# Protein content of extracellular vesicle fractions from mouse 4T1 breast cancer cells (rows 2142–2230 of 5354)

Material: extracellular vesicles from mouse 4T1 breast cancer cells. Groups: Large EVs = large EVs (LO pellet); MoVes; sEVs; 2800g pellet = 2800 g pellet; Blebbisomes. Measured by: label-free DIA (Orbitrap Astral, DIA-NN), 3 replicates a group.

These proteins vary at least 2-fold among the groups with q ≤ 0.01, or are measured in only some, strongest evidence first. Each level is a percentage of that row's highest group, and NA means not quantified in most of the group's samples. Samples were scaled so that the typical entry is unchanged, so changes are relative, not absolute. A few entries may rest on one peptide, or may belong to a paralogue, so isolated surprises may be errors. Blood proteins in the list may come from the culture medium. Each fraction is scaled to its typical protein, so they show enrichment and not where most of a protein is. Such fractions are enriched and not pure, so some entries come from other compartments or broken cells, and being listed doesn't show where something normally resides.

{"symbol": "Pomt2", "description": "Protein O-mannosyl-transferase 2", "Large EVs": 12, "MoVes": 49, "sEVs": "NA", "2800g pellet": 56, "Blebbisomes": 100}
{"symbol": "Arih1", "description": "E3 ubiquitin-protein ligase ARIH1", "Large EVs": 100, "MoVes": 10, "sEVs": 65, "2800g pellet": 78, "Blebbisomes": 36}
{"symbol": "Pnpla6", "description": "Patatin-like phospholipase domain-containing protein 6", "Large EVs": 39, "MoVes": "NA", "sEVs": 5, "2800g pellet": 33, "Blebbisomes": 100}
{"symbol": "Dmac2l", "description": "ATP synthase subunit s, mitochondrial", "Large EVs": 16, "MoVes": 50, "sEVs": "NA", "2800g pellet": 31, "Blebbisomes": 100}
{"symbol": "Kdelr3", "description": "ER lumen protein-retaining receptor 3", "Large EVs": 8, "MoVes": 100, "sEVs": 14, "2800g pellet": 34, "Blebbisomes": 25}
{"symbol": "Mrpl16", "description": "Large ribosomal subunit protein uL16m", "Large EVs": 8, "MoVes": 62, "sEVs": "NA", "2800g pellet": 10, "Blebbisomes": 100}
{"symbol": "Plekhg3", "description": "Pleckstrin homology domain-containing family G member 3", "Large EVs": 46, "MoVes": 39, "sEVs": 10, "2800g pellet": 19, "Blebbisomes": 100}
{"symbol": "C1galt1c1", "description": "C1GALT1-specific chaperone 1", "Large EVs": 17, "MoVes": 100, "sEVs": 24, "2800g pellet": 56, "Blebbisomes": 24}
{"symbol": "Tspan2", "description": "Tetraspanin-2", "Large EVs": "NA", "MoVes": "NA", "sEVs": 100, "2800g pellet": 4, "Blebbisomes": 25}
{"symbol": "Tlr4", "description": "Toll-like receptor 4", "Large EVs": 22, "MoVes": 100, "sEVs": 26, "2800g pellet": 17, "Blebbisomes": 30}
{"symbol": "Bmpr2", "description": "Bone morphogenetic protein receptor type-2", "Large EVs": 24, "MoVes": 59, "sEVs": 100, "2800g pellet": 15, "Blebbisomes": 34}
{"symbol": "Npepps", "description": "Puromycin-sensitive aminopeptidase", "Large EVs": 88, "MoVes": 100, "sEVs": 27, "2800g pellet": 88, "Blebbisomes": 71}
{"symbol": "Edem2", "description": "ER degradation-enhancing alpha-mannosidase-like protein 2", "Large EVs": 9, "MoVes": 100, "sEVs": "NA", "2800g pellet": 26, "Blebbisomes": 20}
{"symbol": "Cd44", "description": "CD44 antigen", "Large EVs": 70, "MoVes": 33, "sEVs": 100, "2800g pellet": 85, "Blebbisomes": 19}
{"symbol": "Slc12a2", "description": "Solute carrier family 12 member 2", "Large EVs": 50, "MoVes": 90, "sEVs": 100, "2800g pellet": 26, "Blebbisomes": 75}
{"symbol": "Aldh6a1", "description": "Methylmalonate-semialdehyde/malonate-semialdehyde dehydrogenase [acylating], mitochondrial", "Large EVs": 12, "MoVes": 19, "sEVs": "NA", "2800g pellet": 19, "Blebbisomes": 100}
{"symbol": "Ncbp1", "description": "Nuclear cap-binding protein subunit 1", "Large EVs": 69, "MoVes": 14, "sEVs": 100, "2800g pellet": 41, "Blebbisomes": 53}
{"symbol": "Retreg3", "description": "Reticulophagy regulator 3", "Large EVs": 41, "MoVes": 73, "sEVs": 17, "2800g pellet": 63, "Blebbisomes": 100}
{"symbol": "Fah", "description": "Fumarylacetoacetase", "Large EVs": 55, "MoVes": 100, "sEVs": 68, "2800g pellet": 59, "Blebbisomes": 18}
{"symbol": "Dera", "description": "Deoxyribose-phosphate aldolase", "Large EVs": 39, "MoVes": 6, "sEVs": 64, "2800g pellet": 100, "Blebbisomes": 18}
{"symbol": "Cldn3", "description": "Claudin-3", "Large EVs": 26, "MoVes": 69, "sEVs": 100, "2800g pellet": 29, "Blebbisomes": 28}
{"symbol": "Slc66a3", "description": "Solute carrier family 66 member 3", "Large EVs": 48, "MoVes": 35, "sEVs": 11, "2800g pellet": 100, "Blebbisomes": 81}
{"symbol": "Gpx1", "description": "Glutathione peroxidase 1", "Large EVs": 29, "MoVes": 100, "sEVs": 14, "2800g pellet": 17, "Blebbisomes": 25}
{"symbol": "Fam171a2", "description": "Protein FAM171A2", "Large EVs": 25, "MoVes": 15, "sEVs": 100, "2800g pellet": 22, "Blebbisomes": 18}
{"symbol": "Rheb", "description": "GTP-binding protein Rheb", "Large EVs": 74, "MoVes": 28, "sEVs": 100, "2800g pellet": 18, "Blebbisomes": 75}
{"symbol": "Las1l", "description": "Ribosomal biogenesis protein LAS1L", "Large EVs": 16, "MoVes": "NA", "sEVs": 100, "2800g pellet": 19, "Blebbisomes": 26}
{"symbol": "Cul1", "description": "Cullin-1", "Large EVs": 97, "MoVes": 22, "sEVs": 47, "2800g pellet": 100, "Blebbisomes": 50}
{"symbol": "Kdf1", "description": "Keratinocyte differentiation factor 1", "Large EVs": 23, "MoVes": 16, "sEVs": 100, "2800g pellet": 8, "Blebbisomes": 27}
{"symbol": "Phip", "description": "PH-interacting protein", "Large EVs": 26, "MoVes": 9, "sEVs": 100, "2800g pellet": 20, "Blebbisomes": 55}
{"symbol": "Ahcy", "description": "Adenosylhomocysteinase", "Large EVs": 74, "MoVes": 28, "sEVs": 100, "2800g pellet": 43, "Blebbisomes": 38}
{"symbol": "Spg7", "description": "Mitochondrial inner membrane m-AAA protease component paraplegin", "Large EVs": 14, "MoVes": 36, "sEVs": 15, "2800g pellet": 37, "Blebbisomes": 100}
{"symbol": "Mrm3", "description": "rRNA methyltransferase 3, mitochondrial", "Large EVs": 11, "MoVes": 100, "sEVs": "NA", "2800g pellet": 32, "Blebbisomes": 86}
{"symbol": "Clasp2", "description": "CLIP-associating protein 2", "Large EVs": 100, "MoVes": 15, "sEVs": 55, "2800g pellet": 59, "Blebbisomes": 54}
{"symbol": "Scpep1", "description": "Retinoid-inducible serine carboxypeptidase", "Large EVs": 18, "MoVes": 42, "sEVs": 29, "2800g pellet": 38, "Blebbisomes": 100}
{"symbol": "Uba6", "description": "Ubiquitin-like modifier-activating enzyme 6", "Large EVs": 100, "MoVes": 19, "sEVs": 86, "2800g pellet": 42, "Blebbisomes": 57}
{"symbol": "Tmem165", "description": "Putative divalent cation/proton antiporter TMEM165", "Large EVs": 20, "MoVes": 67, "sEVs": 21, "2800g pellet": 100, "Blebbisomes": 35}
{"symbol": "Arpc5", "description": "Actin-related protein 2/3 complex subunit 5", "Large EVs": 55, "MoVes": 44, "sEVs": 24, "2800g pellet": 50, "Blebbisomes": 100}
{"symbol": "Snrpg", "description": "Small nuclear ribonucleoprotein G", "Large EVs": 100, "MoVes": 19, "sEVs": 76, "2800g pellet": 98, "Blebbisomes": 30}
{"symbol": "Evc2", "description": "Limbin", "Large EVs": 13, "MoVes": 100, "sEVs": 4, "2800g pellet": 10, "Blebbisomes": 7}
{"symbol": "Psmb5", "description": "Proteasome subunit beta type-5", "Large EVs": 49, "MoVes": 31, "sEVs": 54, "2800g pellet": 100, "Blebbisomes": 20}
{"symbol": "Ust", "description": "Uronyl 2-sulfotransferase", "Large EVs": 18, "MoVes": 100, "sEVs": 27, "2800g pellet": 54, "Blebbisomes": 12}
{"symbol": "Spred2", "description": "Sprouty-related, EVH1 domain-containing protein 2", "Large EVs": 21, "MoVes": 45, "sEVs": 100, "2800g pellet": 8, "Blebbisomes": 22}
{"symbol": "Smim7", "description": "Small integral membrane protein 7", "Large EVs": 25, "MoVes": 100, "sEVs": 16, "2800g pellet": 72, "Blebbisomes": 43}
{"symbol": "Rab5b", "description": "Ras-related protein Rab-5B", "Large EVs": 77, "MoVes": 14, "sEVs": 100, "2800g pellet": 99, "Blebbisomes": 26}
{"symbol": "Uxs1", "description": "UDP-glucuronic acid decarboxylase 1", "Large EVs": 22, "MoVes": 62, "sEVs": 100, "2800g pellet": 36, "Blebbisomes": 22}
{"symbol": "Sirt3", "description": "NAD-dependent protein deacetylase sirtuin-3", "Large EVs": 7, "MoVes": 45, "sEVs": "NA", "2800g pellet": "NA", "Blebbisomes": 100}
{"symbol": "Tagln2", "description": "Transgelin-2", "Large EVs": 34, "MoVes": 100, "sEVs": 25, "2800g pellet": 28, "Blebbisomes": 53}
{"symbol": "Ppp6c", "description": "Serine/threonine-protein phosphatase 6 catalytic subunit", "Large EVs": 100, "MoVes": 15, "sEVs": 95, "2800g pellet": 83, "Blebbisomes": 56}
{"symbol": "Nme1", "description": "Nucleoside diphosphate kinase A", "Large EVs": 61, "MoVes": 100, "sEVs": 19, "2800g pellet": 59, "Blebbisomes": 50}
{"symbol": "Cdk5rap1", "description": "Mitochondrial tRNA methylthiotransferase CDK5RAP1", "Large EVs": 2, "MoVes": "NA", "sEVs": "NA", "2800g pellet": "NA", "Blebbisomes": 100}
{"symbol": "Ugp2", "description": "UTP--glucose-1-phosphate uridylyltransferase", "Large EVs": 71, "MoVes": 24, "sEVs": 28, "2800g pellet": 100, "Blebbisomes": 59}
{"symbol": "Pacsin3", "description": "Protein kinase C and casein kinase II substrate protein 3", "Large EVs": 42, "MoVes": 24, "sEVs": 100, "2800g pellet": 26, "Blebbisomes": 31}
{"symbol": "Pip4k2b", "description": "Phosphatidylinositol 5-phosphate 4-kinase type-2 beta", "Large EVs": 43, "MoVes": 100, "sEVs": 80, "2800g pellet": 17, "Blebbisomes": 58}
{"symbol": "Rbm3", "description": "RNA-binding protein 3", "Large EVs": 40, "MoVes": "NA", "sEVs": 88, "2800g pellet": 7, "Blebbisomes": 100}
{"symbol": "Pigo", "description": "GPI ethanolamine phosphate transferase 3, catalytic subunit", "Large EVs": 17, "MoVes": 91, "sEVs": 7, "2800g pellet": 100, "Blebbisomes": 68}
{"symbol": "Pelp1", "description": "Proline-, glutamic acid- and leucine-rich protein 1", "Large EVs": 18, "MoVes": 11, "sEVs": 100, "2800g pellet": 22, "Blebbisomes": 20}
{"symbol": "Fdps", "description": "Farnesyl pyrophosphate synthase", "Large EVs": 91, "MoVes": 79, "sEVs": 26, "2800g pellet": 100, "Blebbisomes": 41}
{"symbol": "Lclat1", "description": "Lysocardiolipin acyltransferase 1", "Large EVs": 31, "MoVes": 33, "sEVs": 7, "2800g pellet": 100, "Blebbisomes": 76}
{"symbol": "Tjp2", "description": "Tight junction protein 2", "Large EVs": 48, "MoVes": 100, "sEVs": 46, "2800g pellet": 22, "Blebbisomes": 86}
{"symbol": "Kras", "description": "GTPase KRas", "Large EVs": 53, "MoVes": 22, "sEVs": 100, "2800g pellet": 29, "Blebbisomes": 30}
{"symbol": "Rps27", "description": "Small ribosomal subunit protein eS27", "Large EVs": 82, "MoVes": 6, "sEVs": 92, "2800g pellet": 100, "Blebbisomes": 25}
{"symbol": "Golm1", "description": "Golgi membrane protein 1", "Large EVs": 15, "MoVes": 100, "sEVs": 15, "2800g pellet": 68, "Blebbisomes": 24}
{"symbol": "Il24", "description": "Interleukin-24", "Large EVs": 52, "MoVes": 21, "sEVs": 100, "2800g pellet": 28, "Blebbisomes": 14}
{"symbol": "St6gal1", "description": "Beta-galactoside alpha-2,6-sialyltransferase 1", "Large EVs": 28, "MoVes": 66, "sEVs": 13, "2800g pellet": 100, "Blebbisomes": 15}
{"symbol": "Gps1", "description": "COP9 signalosome complex subunit 1", "Large EVs": 100, "MoVes": 24, "sEVs": 68, "2800g pellet": 94, "Blebbisomes": 68}
{"symbol": "Mapre2", "description": "Microtubule-associated protein RP/EB family member 2", "Large EVs": 19, "MoVes": 33, "sEVs": 100, "2800g pellet": 9, "Blebbisomes": 19}
{"symbol": "Rbfa", "description": "Putative ribosome-binding factor A, mitochondrial", "Large EVs": 9, "MoVes": 91, "sEVs": "NA", "2800g pellet": 16, "Blebbisomes": 100}
{"symbol": "Rspry1", "description": "RING finger and SPRY domain-containing protein 1", "Large EVs": 32, "MoVes": 46, "sEVs": 100, "2800g pellet": 25, "Blebbisomes": 18}
{"symbol": "Slc1a4", "description": "Neutral amino acid transporter A", "Large EVs": 53, "MoVes": 100, "sEVs": 82, "2800g pellet": 50, "Blebbisomes": 21}
{"symbol": "Prpf4", "description": "U4/U6 small nuclear ribonucleoprotein Prp4", "Large EVs": 54, "MoVes": "NA", "sEVs": 100, "2800g pellet": 39, "Blebbisomes": 13}
{"symbol": "Trip6", "description": "Thyroid receptor-interacting protein 6", "Large EVs": 36, "MoVes": 47, "sEVs": 100, "2800g pellet": 12, "Blebbisomes": 60}
{"symbol": "Npr3", "description": "Atrial natriuretic peptide receptor 3", "Large EVs": 20, "MoVes": 100, "sEVs": 44, "2800g pellet": 64, "Blebbisomes": 28}
{"symbol": "Tomm5", "description": "Mitochondrial import receptor subunit TOM5 homolog", "Large EVs": 17, "MoVes": 41, "sEVs": "NA", "2800g pellet": 100, "Blebbisomes": 46}
{"symbol": "Hsp90ab1", "description": "Heat shock protein HSP 90-beta", "Large EVs": 100, "MoVes": 28, "sEVs": 63, "2800g pellet": 86, "Blebbisomes": 89}
{"symbol": "Mapk3", "description": "Mitogen-activated protein kinase 3", "Large EVs": 58, "MoVes": 14, "sEVs": 100, "2800g pellet": 31, "Blebbisomes": 35}
{"symbol": "Myg1", "description": "MYG1 exonuclease", "Large EVs": 53, "MoVes": 100, "sEVs": 21, "2800g pellet": 39, "Blebbisomes": 45}
{"symbol": "Steap1", "description": "STEAP1 protein", "Large EVs": 49, "MoVes": 96, "sEVs": 87, "2800g pellet": 14, "Blebbisomes": 100}
{"symbol": "Enpp1", "description": "Ectonucleotide pyrophosphatase/phosphodiesterase family member 1", "Large EVs": 20, "MoVes": 9, "sEVs": 100, "2800g pellet": 25, "Blebbisomes": 18}
{"symbol": "Fam98a", "description": "Protein FAM98A", "Large EVs": 100, "MoVes": 11, "sEVs": 78, "2800g pellet": 71, "Blebbisomes": 62}
{"symbol": "Megf8", "description": "Multiple epidermal growth factor-like domains protein 8", "Large EVs": 15, "MoVes": 100, "sEVs": 26, "2800g pellet": 22, "Blebbisomes": 25}
{"symbol": "Gbp3", "description": "Guanylate-binding protein 3", "Large EVs": 21, "MoVes": 31, "sEVs": 9, "2800g pellet": 18, "Blebbisomes": 100}
{"symbol": "Osmr", "description": "Oncostatin-M-specific receptor subunit beta", "Large EVs": 19, "MoVes": 100, "sEVs": 22, "2800g pellet": 28, "Blebbisomes": 21}
{"symbol": "Dnmt1", "description": "DNA (cytosine-5)-methyltransferase 1", "Large EVs": 37, "MoVes": 18, "sEVs": 100, "2800g pellet": 19, "Blebbisomes": 45}
{"symbol": "Pdcd4", "description": "Programmed cell death protein 4", "Large EVs": 100, "MoVes": "NA", "sEVs": 53, "2800g pellet": 85, "Blebbisomes": 11}
{"symbol": "Txndc9", "description": "Thioredoxin domain-containing protein 9", "Large EVs": 100, "MoVes": 19, "sEVs": 75, "2800g pellet": 80, "Blebbisomes": 95}
{"symbol": "Nans", "description": "N-acetylneuraminate-9-phosphate synthase", "Large EVs": 86, "MoVes": 18, "sEVs": 100, "2800g pellet": 42, "Blebbisomes": 21}
{"symbol": "Tnpo3", "description": "Transportin-3", "Large EVs": 100, "MoVes": 17, "sEVs": 63, "2800g pellet": 53, "Blebbisomes": 81}
{"symbol": "Trub2", "description": "Pseudouridylate synthase TRUB2, mitochondrial", "Large EVs": 7, "MoVes": 81, "sEVs": "NA", "2800g pellet": 10, "Blebbisomes": 100}
{"symbol": "Mta1", "description": "Metastasis-associated protein MTA1", "Large EVs": 41, "MoVes": "NA", "sEVs": 100, "2800g pellet": 33, "Blebbisomes": 13}